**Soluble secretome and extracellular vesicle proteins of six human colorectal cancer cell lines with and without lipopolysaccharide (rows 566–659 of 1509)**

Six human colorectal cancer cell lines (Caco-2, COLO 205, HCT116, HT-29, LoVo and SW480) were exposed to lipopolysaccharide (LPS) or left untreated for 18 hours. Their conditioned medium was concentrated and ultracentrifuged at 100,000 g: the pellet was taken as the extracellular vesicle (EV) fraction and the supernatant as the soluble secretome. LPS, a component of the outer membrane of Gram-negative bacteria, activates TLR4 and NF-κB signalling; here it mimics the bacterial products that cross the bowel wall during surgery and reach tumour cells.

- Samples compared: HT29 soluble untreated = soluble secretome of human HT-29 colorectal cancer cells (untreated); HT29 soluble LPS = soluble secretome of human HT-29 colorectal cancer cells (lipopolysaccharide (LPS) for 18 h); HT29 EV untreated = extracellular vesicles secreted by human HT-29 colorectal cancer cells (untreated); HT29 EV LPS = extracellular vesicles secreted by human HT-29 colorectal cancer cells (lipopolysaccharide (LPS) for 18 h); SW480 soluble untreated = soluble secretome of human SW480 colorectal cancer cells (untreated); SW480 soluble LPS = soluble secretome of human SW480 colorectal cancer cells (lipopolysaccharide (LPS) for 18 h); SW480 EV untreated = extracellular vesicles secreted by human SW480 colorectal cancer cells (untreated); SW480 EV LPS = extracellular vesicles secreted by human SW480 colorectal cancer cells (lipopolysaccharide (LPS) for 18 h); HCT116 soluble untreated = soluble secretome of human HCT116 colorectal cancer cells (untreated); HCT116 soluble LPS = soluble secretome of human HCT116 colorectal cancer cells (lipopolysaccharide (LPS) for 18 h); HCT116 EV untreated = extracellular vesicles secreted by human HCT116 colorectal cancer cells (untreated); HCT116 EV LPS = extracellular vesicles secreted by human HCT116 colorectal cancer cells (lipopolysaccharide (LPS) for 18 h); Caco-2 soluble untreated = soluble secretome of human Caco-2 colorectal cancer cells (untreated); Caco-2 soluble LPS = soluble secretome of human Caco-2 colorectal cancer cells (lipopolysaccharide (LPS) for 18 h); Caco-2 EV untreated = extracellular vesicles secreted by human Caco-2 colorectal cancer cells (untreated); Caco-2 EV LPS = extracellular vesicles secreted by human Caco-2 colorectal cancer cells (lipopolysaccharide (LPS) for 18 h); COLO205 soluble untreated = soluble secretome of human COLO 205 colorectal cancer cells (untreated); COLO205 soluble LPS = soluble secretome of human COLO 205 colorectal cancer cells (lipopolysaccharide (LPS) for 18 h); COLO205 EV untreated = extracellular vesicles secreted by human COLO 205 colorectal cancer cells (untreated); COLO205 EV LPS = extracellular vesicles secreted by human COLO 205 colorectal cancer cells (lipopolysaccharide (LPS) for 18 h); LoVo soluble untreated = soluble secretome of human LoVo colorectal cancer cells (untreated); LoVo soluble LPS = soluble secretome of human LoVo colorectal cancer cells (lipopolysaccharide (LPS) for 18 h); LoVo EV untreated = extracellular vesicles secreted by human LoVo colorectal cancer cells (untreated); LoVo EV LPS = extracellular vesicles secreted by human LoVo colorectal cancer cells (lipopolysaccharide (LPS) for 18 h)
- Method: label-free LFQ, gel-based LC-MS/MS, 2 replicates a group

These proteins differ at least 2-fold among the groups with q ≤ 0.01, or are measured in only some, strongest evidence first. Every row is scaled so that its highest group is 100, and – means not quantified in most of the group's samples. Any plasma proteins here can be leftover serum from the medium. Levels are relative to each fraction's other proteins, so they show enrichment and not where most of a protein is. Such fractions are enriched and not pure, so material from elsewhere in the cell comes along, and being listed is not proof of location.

gene	protein	HT29 soluble untreated	HT29 soluble LPS	HT29 EV untreated	HT29 EV LPS	SW480 soluble untreated	SW480 soluble LPS	SW480 EV untreated	SW480 EV LPS	HCT116 soluble untreated	HCT116 soluble LPS	HCT116 EV untreated	HCT116 EV LPS	Caco-2 soluble untreated	Caco-2 soluble LPS	Caco-2 EV untreated	Caco-2 EV LPS	COLO205 soluble untreated	COLO205 soluble LPS	COLO205 EV untreated	COLO205 EV LPS	LoVo soluble untreated	LoVo soluble LPS	LoVo EV untreated	LoVo EV LPS
DNAJC3	DnaJ homolog subfamily C member 3	16	19	16	11	19	20	12	16	10	11	–	2	26	24	–	–	49	100	25	45	22	23	12	12
PRDX1	Peroxiredoxin-1	71	66	35	33	63	73	5	21	93	100	29	49	55	53	16	12	94	95	13	22	75	41	17	14
HTRA1	Serine protease HTRA1	–	–	–	–	91	100	32	28	–	–	–	–	7	7	–	–	2	5	–	–	33	35	21	24
RBP1	Retinol-binding protein 1	3	–	9	–	100	71	5	9	4	4	–	2	–	–	–	–	2	1	–	–	–	–	–	–
RAC1	Ras-related C3 botulinum toxin substrate 1	16	12	87	100	25	25	24	37	20	23	59	48	6	6	60	46	25	25	36	44	21	13	55	33
ABI1	Abl interactor 1	12	19	57	100	4	–	17	13	10	7	–	25	17	23	31	–	8	4	28	35	11	5	17	28
PI3	Elafin	4	7	–	–	–	–	–	–	–	–	–	–	63	100	16	4	4	9	–	–	2	2	–	–
SOD1	Superoxide dismutase [Cu-Zn]	30	29	7	10	100	71	22	41	67	59	20	28	32	43	5	–	30	43	–	–	45	43	5	3
CSTB	Cystatin-B	100	62	36	27	74	69	1	7	55	70	–	29	18	50	13	–	70	85	–	–	70	29	4	10
ASS1	Argininosuccinate synthase	–	2	18	–	28	24	57	46	4	4	–	4	17	14	28	31	21	19	4	3	21	22	100	95
MDH1	Malate dehydrogenase, cytoplasmic	63	49	19	19	66	79	30	21	72	71	34	20	94	78	25	20	43	44	15	12	100	99	17	16
GLA	Alpha-galactosidase A	42	36	24	12	77	87	22	29	23	26	–	4	98	90	24	29	58	100	6	5	54	54	15	13
DOCK9	Dedicator of cytokinesis protein 9	–	–	7	5	<1	<1	100	48	–	–	<1	1	–	–	7	2	–	–	5	2	–	–	–	–
ERAP1	Endoplasmic reticulum aminopeptidase 1	1	1	–	–	4	4	–	–	7	3	–	–	100	75	–	18	1	–	–	–	6	3	–	–
VIM/DES	Vimentin	1	–	25	–	94	80	77	100	–	–	–	–	–	–	–	–	–	–	–	–	–	–	–	–
TJP2	Tight junction protein 2	22	21	63	83	14	14	86	59	–	–	6	3	–	9	26	23	26	31	97	100	19	8	22	24
TCN2	Transcobalamin-2	45	60	5	–	3	2	–	–	–	–	–	–	32	24	–	–	100	64	6	–	–	–	–	–
ADAM10	Disintegrin and metalloproteinase domain-containing protein 10	17	17	34	58	7	9	24	18	9	11	46	41	5	8	43	35	26	31	78	100	28	27	50	49
PACSIN2	Protein kinase C and casein kinase substrate in neurons protein 2	25	28	89	100	20	18	57	54	12	8	12	23	28	21	95	63	10	6	40	35	28	23	12	13
PLA2G15	Lysosomal phospholipase A and acyltransferase	16	15	–	–	10	10	–	–	6	4	–	–	100	90	–	–	9	18	–	–	11	15	–	–
CAP1/CAP2	Adenylyl cyclase-associated protein 1	54	48	55	67	49	56	56	57	73	68	52	51	56	38	19	5	56	59	38	46	54	46	58	100
UTRN	Utrophin	6	4	13	34	–	–	2	–	<1	–	8	10	4	5	11	14	2	3	100	90	–	–	2	–
MAN1A1	Mannosyl-oligosaccharide 1,2-alpha-mannosidase IA	9	10	2	–	24	33	–	–	41	36	–	2	89	78	–	18	100	67	10	6	6	4	–	–
SCARB2	Lysosome membrane protein 2	–	1	13	21	–	–	7	4	–	–	8	8	2	3	100	50	–	–	28	8	–	–	6	8
SDCBP	Syntenin-1	7	7	21	23	3	3	9	5	3	3	13	14	3	3	47	36	17	16	100	32	3	8	31	32
NASP	Nuclear autoantigenic sperm protein	96	71	11	12	100	90	6	34	90	82	–	7	99	96	–	–	78	73	–	5	89	92	45	–
NUDT5	ADP-sugar pyrophosphatase	100	81	19	9	28	38	9	4	57	51	9	11	56	29	–	–	70	75	5	2	71	74	6	12
CAT	Catalase	48	54	26	31	11	9	16	27	10	8	14	6	53	65	68	76	61	35	28	24	81	100	45	33
LAMA5	Laminin subunit alpha-5	42	34	8	5	27	27	10	8	8	9	6	7	100	85	53	50	47	54	30	21	6	7	31	28
DDX3X/DDX3Y/DDX4	ATP-dependent RNA helicase DDX3X	9	9	34	40	10	10	39	39	9	5	59	44	23	14	100	97	9	5	48	47	7	10	27	12
CGN/CGNL1	Cingulin	11	13	–	–	–	–	–	–	2	–	–	–	68	100	55	74	4	3	5	–	–	6	–	–
LDLR	Low-density lipoprotein receptor	41	32	14	5	20	17	5	5	44	43	7	5	32	30	6	10	79	100	16	9	7	8	6	5
THOP1	Thimet oligopeptidase	54	47	41	26	99	98	62	88	99	100	38	24	43	32	10	–	33	32	26	15	100	94	83	72
TPM4	Tropomyosin alpha-4 chain	39	38	42	14	67	93	40	39	16	22	6	2	100	98	23	21	28	38	18	16	48	43	6	–
HEBP1	Heme-binding protein 1	6	7	7	8	36	40	7	13	22	14	–	14	100	79	21	–	48	48	–	–	12	4	–	–
MGAT5/CCDC126	Alpha-1,6-mannosylglycoprotein 6-beta-N-acetylglucosaminyltransferase A	78	65	26	21	100	87	17	25	39	32	–	4	30	28	–	4	57	64	8	–	34	41	33	8
ILF2	Interleukin enhancer-binding factor 2	48	62	14	11	49	45	27	25	58	58	15	22	100	96	11	16	48	37	26	18	88	100	29	45
PSMB7	Proteasome subunit beta type-7	33	35	5	2	47	33	–	11	50	40	17	12	43	37	–	–	100	50	–	–	31	19	–	11
ACTN1	Alpha-actinin-1	19	14	26	17	100	89	65	50	29	25	9	8	21	20	9	8	14	11	11	8	21	23	5	3
COTL1	Coactosin-like protein	25	17	12	16	100	75	19	19	66	80	13	29	42	26	14	8	4	6	–	–	33	33	14	16
GM2A	Ganglioside GM2 activator	26	26	3	3	32	39	3	13	23	22	–	4	100	84	6	–	54	53	7	3	25	16	3	–
TNIK	TRAF2 and NCK-interacting protein kinase	2	4	26	47	–	–	25	20	–	–	22	27	–	–	22	24	–	2	82	100	–	–	–	6
CAMK2D	Calcium/calmodulin-dependent protein kinase type II subunit delta	37	22	53	74	–	–	–	–	7	10	22	44	30	34	100	92	15	27	69	81	–	–	4	11
CD46	Membrane cofactor protein	19	21	42	30	10	6	50	58	–	–	25	13	7	13	89	68	13	14	61	100	20	23	63	56
PLOD2	Procollagen-lysine,2-oxoglutarate 5-dioxygenase 2	27	48	17	5	–	–	–	–	11	13	5	4	91	87	7	13	87	100	16	17	28	27	21	9
TPR	Nucleoprotein TPR	49	70	5	5	37	39	9	5	75	71	9	8	51	63	–	–	49	47	8	3	100	96	30	24
LAMB2	Laminin subunit beta-2	6	11	–	–	100	83	17	7	11	12	–	–	65	67	10	5	15	22	<1	–	9	15	39	54
CAD	Multifunctional protein CAD	18	14	31	39	33	34	100	75	20	19	70	57	42	37	97	100	10	4	39	34	17	16	80	100
LGALS3BP	Galectin-3-binding protein	36	32	43	61	55	53	60	51	57	67	100	84	17	13	10	9	53	60	39	35	33	34	54	63
CYRIB/CYRIA	CYFIP-related Rac1 interactor B	100	85	32	37	16	15	20	11	52	56	33	33	15	12	8	11	96	82	62	64	37	36	17	13
STX4	Syntaxin-4	9	6	35	39	4	6	100	56	–	–	16	20	–	–	28	23	–	2	68	54	–	–	31	29
LMAN2	Vesicular integral-membrane protein VIP36	33	25	10	12	59	60	6	14	100	94	9	9	83	67	19	19	35	37	6	9	24	26	26	25
HMGB2	High mobility group protein B2	14	84	5	3	41	52	1	3	67	75	5	14	11	28	–	–	45	85	–	–	85	100	5	3
NOSTRIN	Nostrin	–	–	2	2	–	–	–	–	–	–	–	–	–	–	–	–	–	–	100	64	–	–	–	–
RRAS	Ras-related protein R-Ras	6	4	100	89	4	5	12	14	<1	2	11	14	–	–	13	15	–	1	60	4	3	3	68	66
CARS1	Cysteine--tRNA ligase, cytoplasmic	91	73	57	33	70	60	40	33	73	81	30	19	30	23	5	7	100	75	34	31	58	55	34	26
LASP1	LIM and SH3 domain protein 1	49	34	25	14	98	100	23	32	25	26	7	12	44	36	–	–	15	16	9	12	29	24	14	8
TMEM106B	Transmembrane protein 106B	–	–	7	11	–	–	16	–	–	–	14	23	–	–	100	68	–	–	17	22	4	3	48	58
PSMA2	Proteasome subunit alpha type-2	68	55	13	17	84	81	5	10	100	63	5	19	67	59	–	–	66	89	2	–	47	46	–	–
UNC45A	Protein unc-45 homolog A	21	26	59	55	20	13	72	42	38	30	100	90	–	–	17	10	8	8	63	68	22	6	58	84
PSMC5	26S proteasome regulatory subunit 8	10	8	25	31	27	28	64	58	21	19	100	71	33	28	48	60	14	12	37	33	7	8	62	69
SCARB1	Scavenger receptor class B member 1	–	–	8	14	–	–	43	29	–	–	22	25	2	4	100	80	–	–	8	10	–	–	11	15
DCPS	m7GpppX diphosphatase	97	98	24	36	51	56	16	12	26	27	–	8	100	84	–	–	90	94	36	27	76	71	34	38
RAB1A	Ras-related protein Rab-1A	24	20	55	100	15	16	–	–	10	10	–	25	29	25	–	70	5	14	–	–	16	11	37	57
ANXA10	Annexin A10	100	89	15	21	–	–	–	–	–	–	–	–	–	–	–	–	77	52	24	29	4	1	–	–
MIA	Melanoma-derived growth regulatory protein	16	9	–	2	100	82	2	–	–	2	–	–	–	–	–	–	–	–	–	–	86	91	18	–
AP2M1	AP-2 complex subunit mu	20	16	33	34	16	15	41	41	24	31	70	58	19	14	26	24	6	10	100	83	13	16	38	40
ERP44	Endoplasmic reticulum resident protein 44	8	9	10	13	13	16	7	6	14	15	6	6	100	94	24	28	17	16	11	9	26	31	20	23
IMPA1	Inositol monophosphatase 1	77	63	36	50	30	40	21	19	83	89	60	59	13	8	–	–	81	99	23	23	88	100	24	28
GCLC	Glutamate--cysteine ligase catalytic subunit	48	51	29	11	15	14	5	–	47	42	7	4	23	19	–	–	55	48	22	37	100	82	31	11
VASP	Vasodilator-stimulated phosphoprotein	55	45	60	100	11	11	13	25	17	13	16	14	17	4	16	20	34	36	72	42	38	42	24	40
SNRPA	U1 small nuclear ribonucleoprotein A	71	57	11	17	53	47	9	11	65	72	14	15	91	91	–	–	100	80	8	–	78	67	16	23
PSMB8	Proteasome subunit beta type-8	23	21	5	8	41	33	–	18	–	–	–	–	12	11	–	–	100	96	–	–	8	9	–	–
PGAM1/PGAM4/PGAM2	Phosphoglycerate mutase 1	90	81	38	33	50	62	12	19	80	93	30	28	100	49	6	13	87	84	9	6	86	81	17	21
CDH3	Cadherin-3	–	–	–	–	22	20	31	20	72	100	74	72	8	12	20	16	–	8	–	–	10	19	12	9
MARCKSL1	MARCKS-related protein	3	3	38	63	–	–	9	23	–	–	21	14	–	–	12	9	2	2	100	48	3	10	40	37
HCFC1/HCFC2	Host cell factor 1	69	100	30	22	36	29	23	28	28	21	–	5	40	37	–	9	45	61	15	11	88	64	67	28
IQGAP1	Ras GTPase-activating-like protein IQGAP1	26	24	64	100	13	12	53	35	17	17	26	26	12	11	39	23	18	14	61	63	29	30	29	32
PCSK5	Proprotein convertase subtilisin/kexin type 5	14	12	7	–	100	84	44	45	4	4	–	–	–	–	–	–	5	–	–	–	–	–	–	–
PPIA/PPIAL4A/PPIAL4D	Peptidyl-prolyl cis-trans isomerase A	75	60	37	55	79	94	3	30	68	72	28	39	33	30	9	9	77	78	6	9	100	63	23	17
TUBB3	Tubulin beta-3 chain	–	10	17	20	26	24	53	41	25	35	89	100	4	5	5	8	–	–	–	–	–	–	–	–
NUCB1	Nucleobindin-1	38	39	21	22	15	12	21	25	28	29	28	22	71	61	13	25	81	100	21	28	46	51	11	6
GFPT1	Glutamine--fructose-6-phosphate aminotransferase [isomerizing] 1	35	35	56	60	14	16	26	27	12	12	35	28	41	40	70	68	21	18	59	61	35	35	97	100
DHX15	ATP-dependent RNA helicase DHX15	25	29	37	37	19	17	34	29	41	46	58	51	10	12	14	34	33	29	58	63	22	27	87	100
TMEM132A	Transmembrane protein 132A	35	26	6	4	13	18	–	–	100	73	14	13	21	25	–	–	66	65	8	–	11	22	6	–
L1CAM	Neural cell adhesion molecule L1	6	–	5	–	98	100	35	38	13	15	9	11	28	27	–	–	–	–	–	–	–	–	–	–
S100A10	Protein S100-A10	38	39	77	100	15	13	11	5	8	8	9	14	32	24	26	20	18	20	7	9	23	32	61	43
CSNK1A1/CSNK1A1L	Casein kinase I isoform alpha	25	17	32	47	9	10	39	31	13	13	100	76	15	10	34	28	9	9	71	88	22	18	52	69
CLTC	Clathrin heavy chain 1	23	23	32	44	27	27	100	73	32	30	79	73	21	20	91	99	17	14	92	87	19	19	81	85
LAMA4	Laminin subunit alpha-4	–	–	–	–	–	–	–	–	88	100	10	3	3	3	–	–	–	–	–	–	73	83	52	48
ME1/ME3	NADP-dependent malic enzyme	37	33	12	24	18	17	6	4	41	32	8	4	49	37	30	12	15	12	11	7	96	100	40	20
F10	Coagulation factor X	–	–	–	–	89	100	2	18	–	–	–	–	44	66	–	–	–	–	–	–	–	–	–	–
RMDN1	Regulator of microtubule dynamics protein 1	2	3	–	–	13	18	–	–	100	53	–	38	–	–	–	–	12	11	–	–	5	–	–	–
PLS3	Plastin-3	40	31	51	34	40	49	29	32	49	43	14	15	100	77	73	43	38	32	29	22	16	17	6	6